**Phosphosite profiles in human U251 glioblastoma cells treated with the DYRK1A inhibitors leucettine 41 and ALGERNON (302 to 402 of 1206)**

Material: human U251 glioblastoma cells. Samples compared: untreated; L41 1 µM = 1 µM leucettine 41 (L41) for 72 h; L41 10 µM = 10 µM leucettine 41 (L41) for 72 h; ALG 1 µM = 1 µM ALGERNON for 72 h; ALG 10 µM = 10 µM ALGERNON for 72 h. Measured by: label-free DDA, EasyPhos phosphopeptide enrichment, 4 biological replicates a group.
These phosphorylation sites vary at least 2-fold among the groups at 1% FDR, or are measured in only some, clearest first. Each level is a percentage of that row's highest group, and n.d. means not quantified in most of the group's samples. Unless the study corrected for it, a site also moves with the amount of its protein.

MAP7D1 S70 (MAP7 domain-containing protein 1) [Q3KQU3]: untreated = 44, L41 1 µM = 37, L41 10 µM = 43, ALG 1 µM = 55, ALG 10 µM = 100; NPM1 S254 (Nucleophosmin) [P06748]: untreated = 61, L41 1 µM = 43, L41 10 µM = 48, ALG 1 µM = 63, ALG 10 µM = 100; HUWE1 S3808 (E3 ubiquitin-protein ligase HUWE1) [Q7Z6Z7]: untreated = 100, L41 1 µM = 76, L41 10 µM = 46, ALG 1 µM = 64, ALG 10 µM = 33; HMGCS1 S495 (Hydroxymethylglutaryl-CoA synthase, cytoplasmic) [Q01581]: untreated = 21, L41 1 µM = 73, L41 10 µM = 28, ALG 1 µM = 100, ALG 10 µM = 75; ORC1 S273 (Origin recognition complex subunit 1) [Q13415]: untreated = 43, L41 1 µM = 30, L41 10 µM = 40, ALG 1 µM = 38, ALG 10 µM = 100; DOCK5 S1834 (Dedicator of cytokinesis protein 5) [Q9H7D0]: untreated = 56, L41 1 µM = 40, L41 10 µM = 35, ALG 1 µM = 64, ALG 10 µM = 100; CSTF2 S524 (Cleavage stimulation factor subunit 2) [P33240]: untreated = 75, L41 1 µM = 86, L41 10 µM = 100, ALG 1 µM = 68, ALG 10 µM = 39; MAP2 S1787 (Microtubule-associated protein 2) [P11137]: untreated = 64, L41 1 µM = 87, L41 10 µM = 100, ALG 1 µM = 70, ALG 10 µM = 41; USP36 S742 (Ubiquitin carboxyl-terminal hydrolase) [Q9P275]: untreated = 81, L41 1 µM = 51, L41 10 µM = 34, ALG 1 µM = 65, ALG 10 µM = 100.
SIPA1L2 S194 (Signal-induced proliferation-associated 1-like protein 2) [Q9P2F8]: untreated = 68, L41 1 µM = 99, L41 10 µM = 100, ALG 1 µM = 66, ALG 10 µM = 32; RPL12 S38 (Large ribosomal subunit protein uL11) [P30050]: untreated = 43, L41 1 µM = 38, L41 10 µM = 50, ALG 1 µM = 49, ALG 10 µM = 100; DSTN S3 (Destrin) [P60981]: untreated = 73, L41 1 µM = 49, L41 10 µM = 40, ALG 1 µM = 76, ALG 10 µM = 100; ENSA S109 (Alpha-endosulfine) [O43768]: untreated = 78, L41 1 µM = 64, L41 10 µM = 53, ALG 1 µM = 32, ALG 10 µM = 100; TBX2 S342 (T-box transcription factor TBX2) [Q13207]: untreated = 17, L41 1 µM = 35, L41 10 µM = 100, ALG 1 µM = 33, ALG 10 µM = 18; MCC S702 and/or S706 (Colorectal mutant cancer protein) [P23508]: untreated = 77, L41 1 µM = 100, L41 10 µM = 59, ALG 1 µM = 78, ALG 10 µM = 30; TMPO T160 (Lamina-associated polypeptide 2, isoform alpha) [P42166]: untreated = 98, L41 1 µM = 100, L41 10 µM = 65, ALG 1 µM = 81, ALG 10 µM = 42; BCAR3 S32 (Breast cancer anti-estrogen resistance protein 3) [O75815]: untreated = 31, L41 1 µM = 19, L41 10 µM = 23, ALG 1 µM = 27, ALG 10 µM = 100; PDLIM5 S137 (PDZ and LIM domain protein 5) [Q96HC4]: untreated = n.d., L41 1 µM = n.d., L41 10 µM = 24, ALG 1 µM = 44, ALG 10 µM = 100.
WASHC2A T437 (WASH complex subunit 2A) [Q641Q2]: untreated = 41, L41 1 µM = 34, L41 10 µM = 38, ALG 1 µM = 45, ALG 10 µM = 100; LRRFIP1 S565 (Leucine-rich repeat flightless-interacting protein 1) [Q32MZ4]: untreated = 53, L41 1 µM = 42, L41 10 µM = 35, ALG 1 µM = 57, ALG 10 µM = 100; PRKCG/PRKCA T514 (Protein kinase C gamma type) [P05129]: untreated = 70, L41 1 µM = 75, L41 10 µM = 100, ALG 1 µM = 47, ALG 10 µM = 25; LIMCH1 S217 (LIM and calponin homology domains-containing protein 1) [Q9UPQ0]: untreated = 86, L41 1 µM = 100, L41 10 µM = 60, ALG 1 µM = 61, ALG 10 µM = 29; MAP4 T585 (Microtubule-associated protein 4) [P27816]: untreated = 46, L41 1 µM = 30, L41 10 µM = 23, ALG 1 µM = 35, ALG 10 µM = 100; NES S564 (Nestin) [P48681]: untreated = 57, L41 1 µM = 41, L41 10 µM = 31, ALG 1 µM = 59, ALG 10 µM = 100; HECTD1 S1567 (E3 ubiquitin-protein ligase HECTD1) [Q9ULT8]: untreated = 63, L41 1 µM = 86, L41 10 µM = 100, ALG 1 µM = 75, ALG 10 µM = 35; CLEC16A S863 (Protein CLEC16A) [Q2KHT3]: untreated = 79, L41 1 µM = 74, L41 10 µM = 69, ALG 1 µM = 31, ALG 10 µM = 100; PI4K2A S9 (Phosphatidylinositol 4-kinase type 2-alpha) [Q9BTU6]: untreated = 50, L41 1 µM = 33, L41 10 µM = 41, ALG 1 µM = 54, ALG 10 µM = 100.
MKI67 T1841 (Proliferation marker protein Ki-67) [P46013]: untreated = 37, L41 1 µM = 34, L41 10 µM = 47, ALG 1 µM = 42, ALG 10 µM = 100; CHTF18 S73 (Chromosome transmission fidelity protein 18 homolog) [Q8WVB6]: untreated = 40, L41 1 µM = 37, L41 10 µM = 58, ALG 1 µM = 45, ALG 10 µM = 100; MKI67 T2203 (Proliferation marker protein Ki-67) [P46013]: untreated = 35, L41 1 µM = 35, L41 10 µM = 47, ALG 1 µM = 41, ALG 10 µM = 100; NHSL3 S862 (NHS-like protein 3) [Q9P206]: untreated = 94, L41 1 µM = 56, L41 10 µM = 21, ALG 1 µM = 100, ALG 10 µM = 46; MAP1B S544 (Microtubule-associated protein 1B) [P46821]: untreated = 46, L41 1 µM = 60, L41 10 µM = 100, ALG 1 µM = 34, ALG 10 µM = 21; RSF1 S1359 (Remodeling and spacing factor 1) [Q96T23]: untreated = 100, L41 1 µM = 92, L41 10 µM = 84, ALG 1 µM = 69, ALG 10 µM = 37; CLK4 S136 (Dual specificity protein kinase CLK4) [Q9HAZ1]: untreated = 20, L41 1 µM = 41, L41 10 µM = 100, ALG 1 µM = 57, ALG 10 µM = 100; PKM S249 (Pyruvate kinase PKM) [P14618]: untreated = 87, L41 1 µM = 55, L41 10 µM = 51, ALG 1 µM = 37, ALG 10 µM = 100; ARID5B S1032 (AT-rich interactive domain-containing protein 5B) [Q14865]: untreated = 56, L41 1 µM = 78, L41 10 µM = 100, ALG 1 µM = 59, ALG 10 µM = 39.
ORC1 T224 and/or T230 (Origin recognition complex subunit 1) [Q13415]: untreated = 62, L41 1 µM = 37, L41 10 µM = 41, ALG 1 µM = 34, ALG 10 µM = 100; RRP36 S73 (Ribosomal RNA processing protein 36 homolog) [Q96EU6]: untreated = 47, L41 1 µM = 45, L41 10 µM = 51, ALG 1 µM = 48, ALG 10 µM = 100; NRBP1 T433 (Nuclear receptor-binding protein) [Q9UHY1]: untreated = 100, L41 1 µM = 59, L41 10 µM = 34, ALG 1 µM = 89, ALG 10 µM = 47; PPP1R18 T199 (Phostensin) [Q6NYC8]: untreated = 48, L41 1 µM = 41, L41 10 µM = 40, ALG 1 µM = 61, ALG 10 µM = 100; MAP1B S1376 (Microtubule-associated protein 1B) [P46821]: untreated = 95, L41 1 µM = 77, L41 10 µM = 44, ALG 1 µM = 100, ALG 10 µM = 65; TNS3 S776 (Tensin-3) [Q68CZ2]: untreated = 84, L41 1 µM = 59, L41 10 µM = 33, ALG 1 µM = 100, ALG 10 µM = 75; MICAL3 T1341 ([F-actin]-monooxygenase MICAL3) [Q7RTP6]: untreated = 32, L41 1 µM = 37, L41 10 µM = 33, ALG 1 µM = 43, ALG 10 µM = 100; HJURP S473 (Holliday junction recognition protein) [Q8NCD3]: untreated = 38, L41 1 µM = 41, L41 10 µM = 64, ALG 1 µM = 41, ALG 10 µM = 100; MKI67 S2466 (Proliferation marker protein Ki-67) [P46013]: untreated = 55, L41 1 µM = 43, L41 10 µM = 57, ALG 1 µM = 55, ALG 10 µM = 100.
TOP2A S1213 (DNA topoisomerase 2-alpha) [P11388]: untreated = 49, L41 1 µM = 43, L41 10 µM = 62, ALG 1 µM = 48, ALG 10 µM = 100; NEXN S243 (Nexilin) [Q0ZGT2]: untreated = 71, L41 1 µM = 49, L41 10 µM = 32, ALG 1 µM = 88, ALG 10 µM = 100; CHAMP1 S173 (Chromosome alignment-maintaining phosphoprotein 1) [Q96JM3]: untreated = 92, L41 1 µM = 100, L41 10 µM = 92, ALG 1 µM = 62, ALG 10 µM = 35; ARHGAP29 S1144 (Rho GTPase-activating protein 29) [Q52LW3]: untreated = 52, L41 1 µM = 29, L41 10 µM = n.d., ALG 1 µM = 57, ALG 10 µM = 100; DOP1B S556 (Protein DOP1B) [Q9Y3R5]: untreated = 70, L41 1 µM = 49, L41 10 µM = 30, ALG 1 µM = 64, ALG 10 µM = 100; GTF2F1 S433 (General transcription factor IIF subunit 1) [P35269]: untreated = 100, L41 1 µM = 71, L41 10 µM = 40, ALG 1 µM = 79, ALG 10 µM = 91; NRG1 S435 (Pro-neuregulin-1, membrane-bound isoform) [Q02297]: untreated = 66, L41 1 µM = 72, L41 10 µM = 30, ALG 1 µM = 100, ALG 10 µM = 76; TACC3 S434 (Transforming acidic coiled-coil-containing protein 3) [Q9Y6A5]: untreated = 43, L41 1 µM = 35, L41 10 µM = 47, ALG 1 µM = 49, ALG 10 µM = 100; TTF2 S883 (Transcription termination factor 2) [Q9UNY4]: untreated = 41, L41 1 µM = 51, L41 10 µM = 54, ALG 1 µM = 54, ALG 10 µM = 100.
GRB10 S418 (Growth factor receptor-bound protein 10) [Q13322]: untreated = 63, L41 1 µM = 39, L41 10 µM = 35, ALG 1 µM = 57, ALG 10 µM = 100; NR2F1 T51 (COUP transcription factor 1) [P10589]: untreated = 100, L41 1 µM = 81, L41 10 µM = 83, ALG 1 µM = 72, ALG 10 µM = 19; CLK3 S25 and/or S27 (Dual specificity protein kinase CLK3) [P49761]: untreated = 36, L41 1 µM = 45, L41 10 µM = 66, ALG 1 µM = 55, ALG 10 µM = 100; VCAN S1351 (Versican core protein) [P13611]: untreated = 100, L41 1 µM = 79, L41 10 µM = 38, ALG 1 µM = 79, ALG 10 µM = 66; SIPA1L1 S1588 (Signal-induced proliferation-associated 1-like protein 1) [O43166]: untreated = 59, L41 1 µM = 91, L41 10 µM = 100, ALG 1 µM = 59, ALG 10 µM = 36; STEAP3 S17 (Metalloreductase STEAP3) [Q658P3]: untreated = 100, L41 1 µM = 38, L41 10 µM = 19, ALG 1 µM = 47, ALG 10 µM = 42; C16orf72 S119 (UPF0472 protein C16orf72) [A0A087X1J2]: untreated = 41, L41 1 µM = 36, L41 10 µM = 50, ALG 1 µM = 50, ALG 10 µM = 100; RPS6 S244 and/or S247 (Small ribosomal subunit protein eS6) [P62753]: untreated = 93, L41 1 µM = 78, L41 10 µM = 43, ALG 1 µM = 92, ALG 10 µM = 100; AKAP12 T793 (A-kinase anchor protein 12) [Q02952]: untreated = 52, L41 1 µM = 37, L41 10 µM = 37, ALG 1 µM = 57, ALG 10 µM = 100.
LMNB2 T34 (Lamin-B2) [Q03252]: untreated = 49, L41 1 µM = 43, L41 10 µM = 54, ALG 1 µM = 51, ALG 10 µM = 100; EIF4A3 S12 (Eukaryotic initiation factor 4A-III) [P38919]: untreated = 49, L41 1 µM = 34, L41 10 µM = 45, ALG 1 µM = 46, ALG 10 µM = 100; RSL1D1 S443 (Ribosomal L1 domain-containing protein 1) [O76021]: untreated = 85, L41 1 µM = 59, L41 10 µM = 39, ALG 1 µM = 62, ALG 10 µM = 100; SRRM2 T2289 (Serine/arginine repetitive matrix protein 2) [Q9UQ35]: untreated = 39, L41 1 µM = 39, L41 10 µM = 48, ALG 1 µM = 43, ALG 10 µM = 100; RRP1B S706 (Ribosomal RNA processing protein 1 homolog B) [Q14684]: untreated = 44, L41 1 µM = 32, L41 10 µM = 38, ALG 1 µM = 48, ALG 10 µM = 100; NOC2L S49 (Nucleolar complex protein 2 homolog) [Q9Y3T9]: untreated = 59, L41 1 µM = 43, L41 10 µM = 43, ALG 1 µM = 57, ALG 10 µM = 100; TACC1 S44 (Transforming acidic coiled-coil-containing protein 1) [O75410]: untreated = 65, L41 1 µM = 50, L41 10 µM = 32, ALG 1 µM = 66, ALG 10 µM = 100; PDE1C S469 (Dual specificity calcium/calmodulin-dependent 3',5'-cyclic nucleotide phosphodiesterase 1C) [Q14123]: untreated = 98, L41 1 µM = 74, L41 10 µM = 42, ALG 1 µM = 70, ALG 10 µM = 100; COBLL1 S947 (Cordon-bleu protein-like 1) [Q53SF7]: untreated = 27, L41 1 µM = 25, L41 10 µM = n.d., ALG 1 µM = 50, ALG 10 µM = 100.
YRDC S60 (Threonylcarbamoyl-AMP synthase) [Q86U90]: untreated = 43, L41 1 µM = 34, L41 10 µM = 36, ALG 1 µM = 49, ALG 10 µM = 100; MKI67 S648 (Proliferation marker protein Ki-67) [P46013]: untreated = 43, L41 1 µM = 39, L41 10 µM = 56, ALG 1 µM = 47, ALG 10 µM = 100; CENPF S3054 (Centromere protein F) [P49454]: untreated = 40, L41 1 µM = 43, L41 10 µM = 68, ALG 1 µM = 38, ALG 10 µM = 100; NRG1 S444 (Pro-neuregulin-1, membrane-bound isoform) [Q02297]: untreated = 57, L41 1 µM = 61, L41 10 µM = 27, ALG 1 µM = 100, ALG 10 µM = 65; DOCK7 S452 (Dedicator of cytokinesis protein 7) [Q96N67]: untreated = 42, L41 1 µM = 67, L41 10 µM = 35, ALG 1 µM = 100, ALG 10 µM = 42; MASTL S453 (Serine/threonine-protein kinase greatwall) [Q96GX5]: untreated = 33, L41 1 µM = 30, L41 10 µM = 57, ALG 1 µM = 42, ALG 10 µM = 100; MKI67 S1937 (Proliferation marker protein Ki-67) [P46013]: untreated = 36, L41 1 µM = 31, L41 10 µM = 48, ALG 1 µM = 40, ALG 10 µM = 100; JMY S713 (Junction-mediating and -regulatory protein) [Q8N9B5]: untreated = 100, L41 1 µM = 86, L41 10 µM = 43, ALG 1 µM = 94, ALG 10 µM = 58; SORBS2 S298 (Sorbin and SH3 domain-containing protein 2) [O94875]: untreated = 100, L41 1 µM = 87, L41 10 µM = 35, ALG 1 µM = 80, ALG 10 µM = 74.
SGO1 S256 (Shugoshin 1) [Q5FBB7]: untreated = 47, L41 1 µM = 41, L41 10 µM = 65, ALG 1 µM = 50, ALG 10 µM = 100; MKI67 S1071 (Proliferation marker protein Ki-67) [P46013]: untreated = 47, L41 1 µM = 40, L41 10 µM = 55, ALG 1 µM = 41, ALG 10 µM = 100; FOXK1 S213 (Forkhead box protein K1) [P85037]: untreated = 62, L41 1 µM = 43, L41 10 µM = 45, ALG 1 µM = 64, ALG 10 µM = 100; ARHGEF17 S735 (Rho guanine nucleotide exchange factor 17) [Q96PE2]: untreated = 98, L41 1 µM = 100, L41 10 µM = 84, ALG 1 µM = 77, ALG 10 µM = 38; COASY S183 (Bifunctional coenzyme A synthase) [Q13057]: untreated = 19, L41 1 µM = 44, L41 10 µM = 41, ALG 1 µM = 51, ALG 10 µM = 100; NHERF2 S303 (Na(+)/H(+) exchange regulatory cofactor NHE-RF2) [Q15599]: untreated = 31, L41 1 µM = 23, L41 10 µM = 20, ALG 1 µM = 41, ALG 10 µM = 100; IGF2R S2347 (Cation-independent mannose-6-phosphate receptor) [P11717]: untreated = 100, L41 1 µM = 40, L41 10 µM = 41, ALG 1 µM = 27, ALG 10 µM = 99; EPN1 T470 (Epsin-1) [Q9Y6I3]: untreated = 100, L41 1 µM = 60, L41 10 µM = n.d., ALG 1 µM = 55, ALG 10 µM = 22; DCLK2 S375 (Serine/threonine-protein kinase DCLK2) [Q8N568]: untreated = 51, L41 1 µM = 80, L41 10 µM = 100, ALG 1 µM = 51, ALG 10 µM = 38.
PHACTR4 S464 (Phosphatase and actin regulator 4) [Q8IZ21]: untreated = 64, L41 1 µM = 71, L41 10 µM = 100, ALG 1 µM = 54, ALG 10 µM = 34; EVI2B S294 (Protein EVI2B) [P34910]: untreated = 100, L41 1 µM = 69, L41 10 µM = 48, ALG 1 µM = 62, ALG 10 µM = 41; NCAPH T49 (Condensin complex subunit 2) [Q15003]: untreated = 39, L41 1 µM = 44, L41 10 µM = 59, ALG 1 µM = 47, ALG 10 µM = 100; SSR3 S105 (Translocon-associated protein subunit gamma) [Q9UNL2]: untreated = 69, L41 1 µM = 45, L41 10 µM = 35, ALG 1 µM = 62, ALG 10 µM = 100; MAPRE2 T217 (Microtubule-associated protein RP/EB family member 2) [Q15555]: untreated = 67, L41 1 µM = 50, L41 10 µM = 31, ALG 1 µM = 58, ALG 10 µM = 100; AFF4 S1043 (AF4/FMR2 family member 4) [Q9UHB7]: untreated = 82, L41 1 µM = 89, L41 10 µM = 100, ALG 1 µM = 62, ALG 10 µM = 42; SMC1A S360 (Structural maintenance of chromosomes protein 1A) [Q14683]: untreated = 55, L41 1 µM = 68, L41 10 µM = 100, ALG 1 µM = 67, ALG 10 µM = 28; RANBP2 T19 and/or S21 (E3 SUMO-protein ligase RanBP2) [P49792]: untreated = 49, L41 1 µM = 38, L41 10 µM = 41, ALG 1 µM = 54, ALG 10 µM = 100; ARHGAP29 S559 (Rho GTPase-activating protein 29) [Q52LW3]: untreated = 70, L41 1 µM = 46, L41 10 µM = 25, ALG 1 µM = 100, ALG 10 µM = 91.
PHACTR4 S291 (Phosphatase and actin regulator 4) [Q8IZ21]: untreated = 68, L41 1 µM = 85, L41 10 µM = 100, ALG 1 µM = 30, ALG 10 µM = n.d.; NIBAN2 S665 (Protein Niban 2) [Q96TA1]: untreated = 83, L41 1 µM = 59, L41 10 µM = 42, ALG 1 µM = 85, ALG 10 µM = 100.